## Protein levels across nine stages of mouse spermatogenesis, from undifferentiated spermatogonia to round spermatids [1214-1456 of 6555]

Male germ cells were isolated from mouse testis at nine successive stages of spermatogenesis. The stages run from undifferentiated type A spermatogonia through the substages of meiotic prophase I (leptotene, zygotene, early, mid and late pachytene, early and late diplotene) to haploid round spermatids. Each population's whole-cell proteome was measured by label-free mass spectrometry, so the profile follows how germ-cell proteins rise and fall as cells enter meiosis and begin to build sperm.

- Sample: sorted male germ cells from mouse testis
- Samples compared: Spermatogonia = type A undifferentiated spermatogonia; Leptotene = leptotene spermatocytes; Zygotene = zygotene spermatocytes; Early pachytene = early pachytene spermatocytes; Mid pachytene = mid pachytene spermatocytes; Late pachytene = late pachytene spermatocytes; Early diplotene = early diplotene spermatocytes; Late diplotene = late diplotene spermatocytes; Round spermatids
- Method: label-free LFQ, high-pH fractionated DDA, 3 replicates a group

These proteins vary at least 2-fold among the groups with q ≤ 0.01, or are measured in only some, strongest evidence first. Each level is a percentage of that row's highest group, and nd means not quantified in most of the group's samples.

gene,name,Spermatogonia,Leptotene,Zygotene,Early pachytene,Mid pachytene,Late pachytene,Early diplotene,Late diplotene,Round spermatids
Dnaaf10,Dynein axonemal assembly factor 10,21,16,14,18,56,85,100,87,75
Adam10,Disintegrin and metalloproteinase domain-containing protein 10,23,100,33,20,3,10,9,nd,nd
Acot2,"Acyl-coenzyme A thioesterase 2, mitochondrial",100,48,35,27,8,5,6,3,7
Nfatc2ip,NFATC2-interacting protein,16,34,29,28,59,87,100,91,94
Nudt4,Diphosphoinositol polyphosphate phosphohydrolase 2,33,15,11,13,42,67,93,100,91
Igf2bp2,Insulin-like growth factor 2 mRNA-binding protein 2,100,2,<1,<1,nd,nd,nd,5,5
Ngly1,Peptide-N(4)-(N-acetyl-beta-glucosaminyl)asparagine amidase,13,22,42,34,44,50,49,62,100
Ddx56,Probable ATP-dependent RNA helicase DDX56,97,100,80,63,41,26,14,12,17
Anapc1,Anaphase-promoting complex subunit 1,100,48,51,61,49,33,25,15,28
Mael,Protein maelstrom homolog,13,14,23,29,50,59,64,74,100
Cad,Multifunctional protein CAD,100,86,67,48,34,26,24,18,26
Gnao1,Guanine nucleotide-binding protein G(o) subunit alpha,6,13,12,12,73,98,93,100,83
Agpat1,1-acyl-sn-glycerol-3-phosphate acyltransferase alpha,14,32,94,87,56,57,74,100,93
Dnmt3b,DNA (cytosine-5)-methyltransferase 3B,6,100,14,11,nd,nd,nd,nd,<1
Rfx4,Transcription factor RFX4,nd,nd,18,6,38,74,100,97,47
Tulp2,Tubby-related protein 2,nd,<1,<1,<1,<1,nd,nd,nd,100
Rad21l1,Double-strand-break repair protein rad21-like protein 1,3,33,100,51,31,20,13,10,23
Prmt3,Protein arginine N-methyltransferase 3,93,100,23,25,12,3,nd,nd,2
Gfpt1,Glutamine--fructose-6-phosphate aminotransferase [isomerizing] 1,16,31,28,35,100,85,52,25,42
Colgalt1,Procollagen galactosyltransferase 1,54,78,100,61,25,17,15,14,19
Ercc1,DNA excision repair protein ERCC-1,10,13,13,22,30,53,63,71,100
Amot,Angiomotin,100,<1,<1,1,<1,nd,nd,nd,2
Parp12,Protein mono-ADP-ribosyltransferase PARP12,45,55,71,100,83,39,17,8,23
Ftsj3,pre-rRNA 2'-O-ribose RNA methyltransferase FTSJ3,100,51,49,37,27,26,9,16,18
Mki67,Proliferation marker protein Ki-67,85,100,32,36,34,36,24,20,18
Rnf213,E3 ubiquitin-protein ligase RNF213,100,6,6,5,8,6,13,23,22
Nudt16l1,Tudor-interacting repair regulator protein,19,27,23,21,62,73,83,100,86
Pacsin1,Protein kinase C and casein kinase substrate in neurons protein 1,100,nd,nd,<1,nd,nd,nd,nd,1
Cdk5rap3,CDK5 regulatory subunit-associated protein 3,18,23,35,31,42,58,77,100,65
Ptprf,Receptor-type tyrosine-protein phosphatase F,41,100,35,26,16,11,6,10,5
Zbbx,Zinc finger B-box domain-containing protein 1,nd,nd,2,nd,3,9,18,31,100
Cabs1,Calcium-binding and spermatid-specific protein 1,nd,3,10,16,7,5,15,14,100
Arl6ip1,ADP-ribosylation factor-like protein 6-interacting protein 1,8,6,9,15,47,60,45,100,72
Cacul1,CDK2-associated and cullin domain-containing protein 1,100,19,8,9,3,3,1,1,8
Gfus,GDP-L-fucose synthase,16,27,18,21,48,67,89,92,100
Bysl,Bystin,94,100,94,74,44,27,21,14,24
Smc5,Structural maintenance of chromosomes protein 5,18,33,34,40,50,65,82,100,77
Ufl1,E3 UFM1-protein ligase 1,18,24,34,36,56,69,81,100,69
Vamp3,Vesicle-associated membrane protein 3,11,28,57,48,55,58,63,100,60
Arhgap19,Rho GTPase-activating protein 19,15,13,21,48,72,83,92,100,41
Eurl,Protein EURL homolog,16,3,nd,nd,6,18,71,100,82
Aatf,Protein AATF,67,100,73,49,35,26,23,14,22
Lamb1,Laminin subunit beta-1,100,28,19,7,8,<1,26,26,3
Ppa2,"Inorganic pyrophosphatase 2, mitochondrial",15,31,38,33,41,60,100,100,87
Ica1l,Islet cell autoantigen 1-like protein,nd,nd,3,4,8,31,47,68,100
Kansl1l,KAT8 regulatory NSL complex subunit 1-like protein,<1,nd,54,100,9,12,1,1,<1
Gstt2,Glutathione S-transferase theta-2,18,5,7,7,37,67,78,100,79
Ppp1r35,Protein phosphatase 1 regulatory subunit 35,5,4,6,18,63,66,100,88,44
Lrrc36,Leucine-rich repeat-containing protein 36,nd,nd,nd,nd,3,34,45,52,100
Hddc2,5'-deoxynucleotidase HDDC2,100,51,39,29,6,4,10,7,13
Cnnm3,Metal transporter CNNM3,100,57,56,38,5,6,4,3,5
Atf6b,Cyclic AMP-dependent transcription factor ATF-6 beta,9,55,100,91,62,57,51,42,33
Ssna1,Microtubule nucleation factor SSNA1,10,19,16,25,63,63,94,100,94
Sphkap,A-kinase anchor protein SPHKAP,3,nd,nd,2,12,38,76,89,100
Ccdc25,Coiled-coil domain-containing protein 25,50,100,56,42,26,21,12,9,23
Asz1,"Ankyrin repeat, SAM and basic leucine zipper domain-containing protein 1",41,17,32,49,71,89,88,100,67
Sipa1l3,Signal-induced proliferation-associated 1-like protein 3,100,60,67,26,5,7,8,15,3
Prune1,Exopolyphosphatase PRUNE1,100,75,51,39,28,21,17,16,20
Ap2a2,AP-2 complex subunit alpha-2,100,96,95,75,37,28,21,17,31
Stkld1,Serine/threonine kinase-like domain-containing protein STKLD1,nd,4,7,8,11,37,100,92,58
Esf1,ESF1 homolog,84,100,98,61,59,46,26,16,25
Ezh1,Histone-lysine N-methyltransferase EZH1,31,100,41,58,23,17,10,6,9
Sdhaf4,"Succinate dehydrogenase assembly factor 4, mitochondrial",9,18,21,34,34,59,75,100,52
St13,Hsc70-interacting protein,13,21,12,40,47,48,72,85,100
Pcyt2,Ethanolamine-phosphate cytidylyltransferase,27,21,16,16,44,63,84,88,100
Nagk,N-acetyl-D-glucosamine kinase,18,27,18,19,37,58,78,82,100
Plk1,Serine/threonine-protein kinase PLK1,36,22,6,21,7,9,8,100,22
Med19,Mediator of RNA polymerase II transcription subunit 19,100,89,50,69,53,35,4,29,29
Map2k4,Dual specificity mitogen-activated protein kinase kinase 4,100,37,42,29,17,8,7,5,9
Dis3,Exosome complex exonuclease RRP44,58,100,63,51,35,25,25,18,25
Prim2,DNA primase large subunit,100,79,54,25,38,33,6,4,19
S100a4,Protein S100-A4,100,6,2,2,nd,nd,nd,nd,1
Mthfd2,"Bifunctional methylenetetrahydrofolate dehydrogenase/cyclohydrolase, mitochondrial",100,72,31,11,6,14,12,6,10
Bsg,Basigin,10,24,30,41,36,37,33,56,100
Cenpq,Centromere protein Q,12,14,23,26,47,57,80,100,59
Tpi1,Triosephosphate isomerase,100,17,13,15,43,43,42,44,40
Fn3krp,Ketosamine-3-kinase,22,20,13,16,47,67,92,100,83
Usp36,Ubiquitin carboxyl-terminal hydrolase 36,100,71,50,36,17,3,nd,nd,3
Spatc1l,Speriolin-like protein,nd,nd,nd,<1,nd,nd,3,4,100
Htatsf1,17S U2 SnRNP complex component HTATSF1,79,100,85,66,28,22,19,16,26
Txnrd1,"Thioredoxin reductase 1, cytoplasmic",100,34,18,16,18,21,26,28,28
Ccdc171,Coiled-coil domain-containing protein 171,nd,1,12,2,34,66,69,39,100
Impdh2,Inosine-5'-monophosphate dehydrogenase 2,100,65,36,43,49,29,23,18,29
Suz12,Polycomb protein Suz12,75,100,81,98,60,34,19,13,23
Timm17b,Mitochondrial import inner membrane translocase subunit Tim17-B,32,77,100,65,21,15,11,13,22
Ruvbl1,RuvB-like 1,28,23,19,24,68,72,88,100,87
Ubl4a,Ubiquitin-like protein 4A,100,85,55,44,20,16,11,11,41
Brip1,Fanconi anemia group J protein homolog,89,100,99,39,4,3,2,5,6
Pi4k2b,Phosphatidylinositol 4-kinase type 2-beta,5,11,42,45,19,21,34,31,100
Ccnb1,G2/mitotic-specific cyclin-B1,100,26,22,29,4,7,17,83,24
Zglp1,GATA-type zinc finger protein 1,18,100,42,19,3,nd,nd,nd,4
Mapkap1,Target of rapamycin complex 2 subunit MAPKAP1,27,100,52,80,9,6,3,3,5
Chdh,"Choline dehydrogenase, mitochondrial",nd,nd,nd,<1,nd,nd,1,9,100
Lig1,DNA ligase 1,89,100,83,54,31,29,24,19,24
Pnp,Purine nucleoside phosphorylase,50,18,13,40,100,73,94,67,79
Pals2,Protein PALS2,37,84,100,76,33,23,19,17,28
Lrrcc1,Leucine-rich repeat and coiled-coil domain-containing protein 1,28,14,4,49,91,100,90,95,52
Tbc1d8b,TBC1 domain family member 8B,14,53,100,78,45,33,28,23,29
Itgb3bp,Centromere protein R,10,15,23,27,41,46,57,100,59
Meak7,MTOR-associated protein MEAK7,19,2,7,13,64,100,75,97,64
Cst3,Cystatin-C,8,7,61,100,16,13,4,8,24
P33monox,Putative monooxygenase p33MONOX,63,93,100,71,8,<1,nd,<1,2
Tk2,"Thymidine kinase 2, mitochondrial",20,10,18,32,43,74,96,100,49
Pogz,Pogo transposable element with ZNF domain,100,8,20,33,13,9,5,4,8
Ahctf1,Protein ELYS,100,59,14,33,27,24,15,15,29
Fen1,Flap endonuclease 1,71,100,60,50,45,28,19,14,23
Nepro,Nucleolus and neural progenitor protein,100,92,69,44,20,12,3,4,9
Vkorc1l1,Vitamin K epoxide reductase complex subunit 1-like protein 1,7,8,22,26,54,73,80,100,92
Mtf2,Metal-response element-binding transcription factor 2,87,100,85,91,58,11,7,4,6
Dpysl5,Dihydropyrimidinase-related protein 5,100,98,50,45,19,4,9,nd,50
Map3k3,Mitogen-activated protein kinase kinase kinase 3,53,100,79,54,18,6,nd,nd,4
Dnttip2,Deoxynucleotidyltransferase terminal-interacting protein 2,100,59,38,39,34,30,20,13,19
Pdha1,"Pyruvate dehydrogenase E1 component subunit alpha, somatic form, mitochondrial",100,28,42,27,16,16,12,12,17
Vcl,Vinculin,100,81,94,68,39,27,23,20,34
Nifk,MKI67 FHA domain-interacting nucleolar phosphoprotein,100,79,77,63,50,35,19,13,17
Rwdd4,RWD domain-containing protein 4,42,7,19,34,54,66,64,60,100
Xlr5c,X-linked lymphocyte-regulated protein 5C,25,98,100,72,24,14,12,17,20
Prdx2,Peroxiredoxin-2,100,26,19,15,17,15,14,15,19
Akirin2,Akirin-2,10,17,18,28,45,44,61,100,35
Snx14,Sorting nexin-14,5,6,23,21,21,42,85,100,39
Ptpa,Serine/threonine-protein phosphatase 2A activator,18,25,23,26,59,75,83,100,99
Mcf2l,Guanine nucleotide exchange factor DBS,nd,2,7,13,44,55,40,44,100
Fbxw8,F-box/WD repeat-containing protein 8,100,29,4,6,3,1,4,nd,2
Ehbp1l1,EH domain-binding protein 1-like protein 1,23,5,11,7,34,84,93,90,100
Rif1,Telomere-associated protein RIF1,26,26,20,30,43,65,90,100,57
Ulk4,Serine/threonine-protein kinase ULK4,19,6,9,17,63,97,84,74,100
Slc12a2,Solute carrier family 12 member 2,51,100,81,66,10,14,3,9,21
Bpgm,Bisphosphoglycerate mutase,5,19,11,12,30,40,53,59,100
Cog1,Conserved oligomeric Golgi complex subunit 1,20,25,26,37,72,86,97,100,92
Suclg1,"Succinate--CoA ligase [ADP/GDP-forming] subunit alpha, mitochondrial",16,14,21,26,50,67,76,87,100
Pnpo,Pyridoxine-5'-phosphate oxidase,100,54,37,31,27,21,9,6,15
Hspbp1,Hsp70-binding protein 1,31,24,17,21,43,60,63,75,100
Dvl1,Segment polarity protein dishevelled homolog DVL-1,27,12,14,8,26,56,66,59,100
Dek,Protein DEK,54,100,70,57,24,19,18,17,33
Fchsd2,F-BAR and double SH3 domains protein 2,38,8,17,12,33,59,100,73,50
Ptpn11,Tyrosine-protein phosphatase non-receptor type 11,100,75,51,42,24,18,13,13,14
Crk,Adapter molecule crk,100,92,54,42,23,16,17,14,23
Mecp2,Methyl-CpG-binding protein 2,58,48,100,84,30,23,12,16,20
Spata17,Spermatogenesis-associated protein 17,9,12,7,6,13,20,61,100,72
Atp11a,Phospholipid-transporting ATPase IH,8,4,22,63,99,100,69,49,59
Gtpbp10,GTP-binding protein 10,100,34,80,66,11,5,3,3,3
Dtymk,Thymidylate kinase,24,18,20,26,59,78,100,91,94
Prkci,Protein kinase C iota type,68,100,15,15,8,3,2,nd,4
Hip1,Huntingtin-interacting protein 1,100,43,34,20,2,2,2,3,20
Tnrc6b,Trinucleotide repeat-containing gene 6B protein,100,83,41,18,2,nd,nd,nd,2
Kif19,Kinesin-like protein KIF19,nd,nd,nd,nd,nd,2,25,100,11
Ttc5,Tetratricopeptide repeat protein 5,14,37,22,17,55,71,76,100,71
Aamdc,Mth938 domain-containing protein,13,40,41,33,70,84,93,100,99
Slc16a10,Monocarboxylate transporter 10,8,53,100,92,38,41,22,24,30
Spata22,Spermatogenesis-associated protein 22,nd,4,100,89,42,9,nd,nd,4
Usp42,Ubiquitin carboxyl-terminal hydrolase 42,17,10,33,52,39,37,34,41,100
Isoc2a,Isochorismatase domain-containing protein 2A,6,7,4,7,10,18,42,100,58
Fam50a,Protein FAM50A,64,100,46,20,8,9,5,5,10
Ntan1,Protein N-terminal asparagine amidohydrolase,100,84,65,62,50,39,9,27,39
Igf2r,Cation-independent mannose-6-phosphate receptor,72,95,100,86,23,14,2,1,9
Srpra,Signal recognition particle receptor subunit alpha,100,68,88,55,23,18,15,16,30
Iho1,Interactor of HORMAD1 protein 1,2,26,100,2,5,9,5,6,<1
Niban1,Protein Niban 1,100,1,<1,1,nd,<1,<1,nd,nd
Alg8,"Dolichyl pyrophosphate Glc1Man9GlcNAc2 alpha-1,3-glucosyltransferase",15,11,47,73,73,87,100,95,88
Smco2,Single-pass membrane and coiled-coil domain-containing protein 2,nd,nd,nd,nd,4,23,40,55,100
Nme7,Nucleoside diphosphate kinase homolog 7,22,18,14,22,61,77,72,71,100
Prcp,Lysosomal Pro-X carboxypeptidase,66,100,50,28,4,3,nd,4,26
Edem3,ER degradation-enhancing alpha-mannosidase-like protein 3,100,84,89,86,11,5,3,nd,5
Lin28a,Protein lin-28 homolog A,100,14,17,15,2,nd,nd,nd,4
Cyp46a1,Cholesterol 24-hydroxylase,5,nd,9,78,73,100,85,91,65
Nisch,Nischarin,51,100,25,26,13,8,4,5,8
Dnaaf5,Dynein axonemal assembly factor 5,18,24,17,25,68,74,88,100,71
Armcx2,Armadillo repeat-containing X-linked protein 2,100,<1,1,nd,3,nd,nd,nd,nd
Obsl1,Obscurin-like protein 1,100,<1,nd,nd,nd,nd,2,nd,3
Tle5,TLE family member 5,100,18,2,11,<1,nd,nd,nd,<1
Phf23,PHD finger protein 23,100,60,29,34,24,20,15,7,8
Col6a1,Collagen alpha-1(VI) chain,100,39,31,41,25,3,nd,10,25
Acot9/Acot10,"Acyl-coenzyme A thioesterase 9, mitochondrial",100,50,74,70,31,24,20,27,49
Ptma,Prothymosin alpha,79,34,29,69,56,100,5,24,36
Ddah1,"N(G),N(G)-dimethylarginine dimethylaminohydrolase 1",100,48,36,35,14,11,10,5,10
Lrif1,Ligand-dependent nuclear receptor-interacting factor 1,15,7,67,96,84,100,68,44,61
Tnks1bp1,182 kDa tankyrase-1-binding protein,100,19,8,10,9,8,8,3,3
Zdhhc13,Palmitoyltransferase ZDHHC13,14,30,89,100,76,74,66,94,68
Kyat3,Kynurenine--oxoglutarate transaminase 3,100,nd,nd,nd,<1,5,13,6,2
Cenpu,Centromere protein U,11,18,30,35,44,67,69,100,79
Q5XFZ0,UPF0711 protein C18orf21 homolog,71,100,57,48,17,18,9,8,11
Tsen54,tRNA-splicing endonuclease subunit Sen54,67,100,80,61,33,22,10,9,12
Ubn1,Ubinuclein-1,11,62,100,89,18,9,4,6,7
Jade3,Protein Jade-3,35,100,56,22,4,nd,9,3,5
Ttll12,Tubulin--tyrosine ligase-like protein 12,100,57,40,37,28,23,18,20,26
Hspa1a,Heat shock 70 kDa protein 1A,79,100,69,61,29,19,17,14,41
Fhip2a,FHF complex subunit HOOK interacting protein 2A,48,nd,4,4,20,42,56,89,100
Sltm,SAFB-like transcription modulator,23,19,29,51,69,82,100,85,85
Dapk2,Death-associated protein kinase 2,66,100,45,21,5,3,nd,nd,4
Sppl3,Signal peptide peptidase-like 3,26,12,12,44,57,67,69,100,68
Ccdc22,Coiled-coil domain-containing protein 22,100,92,73,48,27,18,15,10,21
Ndufaf1,"Complex I intermediate-associated protein 30, mitochondrial",22,70,100,74,28,20,14,14,14
Agbl2,Cytosolic carboxypeptidase 2,nd,6,7,4,35,64,79,100,36
Mtmr7,Phosphatidylinositol-3-phosphate phosphatase MTMR7,100,88,23,26,6,4,4,3,4
Ube4a,Ubiquitin conjugation factor E4 A,12,24,31,36,55,78,87,100,91
Stag3,Cohesin subunit SA-3,34,52,100,64,28,19,20,17,21
Plekha7,Pleckstrin homology domain-containing family A member 7,<1,100,48,9,nd,nd,nd,nd,nd
Pnldc1,Poly(A)-specific ribonuclease PNLDC1,6,11,13,19,43,54,100,66,46
Rsbn1,Lysine-specific demethylase 9,11,13,8,25,48,51,50,60,100
Cfap119,Cilia- and flagella-associated protein 119,9,nd,3,nd,19,87,97,97,100
Epcam,Epithelial cell adhesion molecule,3,75,97,100,2,3,nd,nd,2
Ogfod3,2-oxoglutarate and iron-dependent oxygenase domain-containing protein 3,33,65,64,100,41,27,10,11,18
Kmt2a,Histone-lysine N-methyltransferase 2A,53,100,6,5,nd,nd,nd,nd,<1
Ppp1r2,Protein phosphatase inhibitor 2,14,31,29,38,45,48,81,88,100
Clic6,Chloride intracellular channel protein 6,100,29,1,2,nd,nd,nd,nd,nd
Uap1l1,UDP-N-acetylhexosamine pyrophosphorylase-like protein 1,70,100,56,48,27,21,20,14,21
Sqstm1,Sequestosome-1,68,9,46,100,97,43,25,35,41
Nmt2,Glycylpeptide N-tetradecanoyltransferase 2,50,100,95,65,38,25,19,18,30
Cyp51a1,Lanosterol 14-alpha demethylase,79,100,62,39,8,6,5,5,13
Brd7,Bromodomain-containing protein 7,22,12,22,39,47,71,77,100,72
Rcc2,Protein RCC2,100,100,61,47,29,23,23,19,28
Mthfr,Methylenetetrahydrofolate reductase (NADPH),12,8,7,10,60,82,89,100,84
Gapdh,Glyceraldehyde-3-phosphate dehydrogenase,100,100,63,45,29,21,19,18,23
Fsd1l,FSD1-like protein,17,34,30,50,99,79,100,90,91
Chd8,Chromodomain-helicase-DNA-binding protein 8,80,59,6,27,81,100,83,40,36
Eqtn,Equatorin,nd,<1,nd,nd,nd,nd,nd,nd,100
Ptbp3,Polypyrimidine tract-binding protein 3,100,24,23,22,9,11,7,8,12
Nans,N-acetylneuraminate-9-phosphate synthase,100,91,44,42,29,24,18,15,23
Donson,Protein downstream neighbor of Son,11,32,28,23,10,22,49,78,100
Dop1a,Protein DOP1A,16,28,81,80,100,89,87,71,65
Fads1,Acyl-CoA (8-3)-desaturase,79,100,42,28,9,nd,nd,nd,12
Ppan,Suppressor of SWI4 1 homolog,100,78,96,42,15,3,3,2,4
Rsl1d1,Ribosomal L1 domain-containing protein 1,77,100,77,76,43,34,23,17,23
Pudp,Pseudouridine-5'-phosphatase,nd,nd,nd,<1,3,23,89,72,100
Dnajb1,DnaJ homolog subfamily B member 1,25,17,25,31,48,62,64,66,100
Oip5,Protein Mis18-beta,16,98,100,46,5,nd,7,10,7
Rasa3,Ras GTPase-activating protein 3,100,8,5,21,2,1,2,5,5
Dnajb4,DnaJ homolog subfamily B member 4,33,9,8,12,24,41,55,46,100
Taldo1,Transaldolase,78,100,75,63,37,31,28,20,35
Src,Proto-oncogene tyrosine-protein kinase Src,100,4,10,13,2,nd,nd,<1,2
Brdt,Bromodomain testis-specific protein,16,15,28,79,83,96,100,92,82
Cenpo,Centromere protein O,11,19,27,41,42,39,38,100,42
Tnrc6a,Trinucleotide repeat-containing gene 6A protein,100,59,21,24,20,49,10,6,10
Sos1,Son of sevenless homolog 1,100,2,3,3,2,4,4,5,5
Prepl,Prolyl endopeptidase-like,12,34,21,28,66,81,100,76,58
Myg1,MYG1 exonuclease,53,26,13,15,61,77,100,96,90
Topbp1,DNA topoisomerase 2-binding protein 1,27,19,69,93,100,99,69,59,43
Polr3g,DNA-directed RNA polymerase III subunit RPC7,100,96,40,35,24,1,nd,nd,2
Pfkl,"ATP-dependent 6-phosphofructokinase, liver type",100,17,12,20,8,5,7,4,12
Ak2,"Adenylate kinase 2, mitochondrial",20,29,36,38,37,62,77,100,78
Ccdc61,Centrosomal protein CCDC61,18,23,25,47,74,100,91,77,67
Mier1,Mesoderm induction early response protein 1,50,100,31,21,17,10,6,4,8
Wdr1,WD repeat-containing protein 1,100,89,67,55,34,28,24,21,29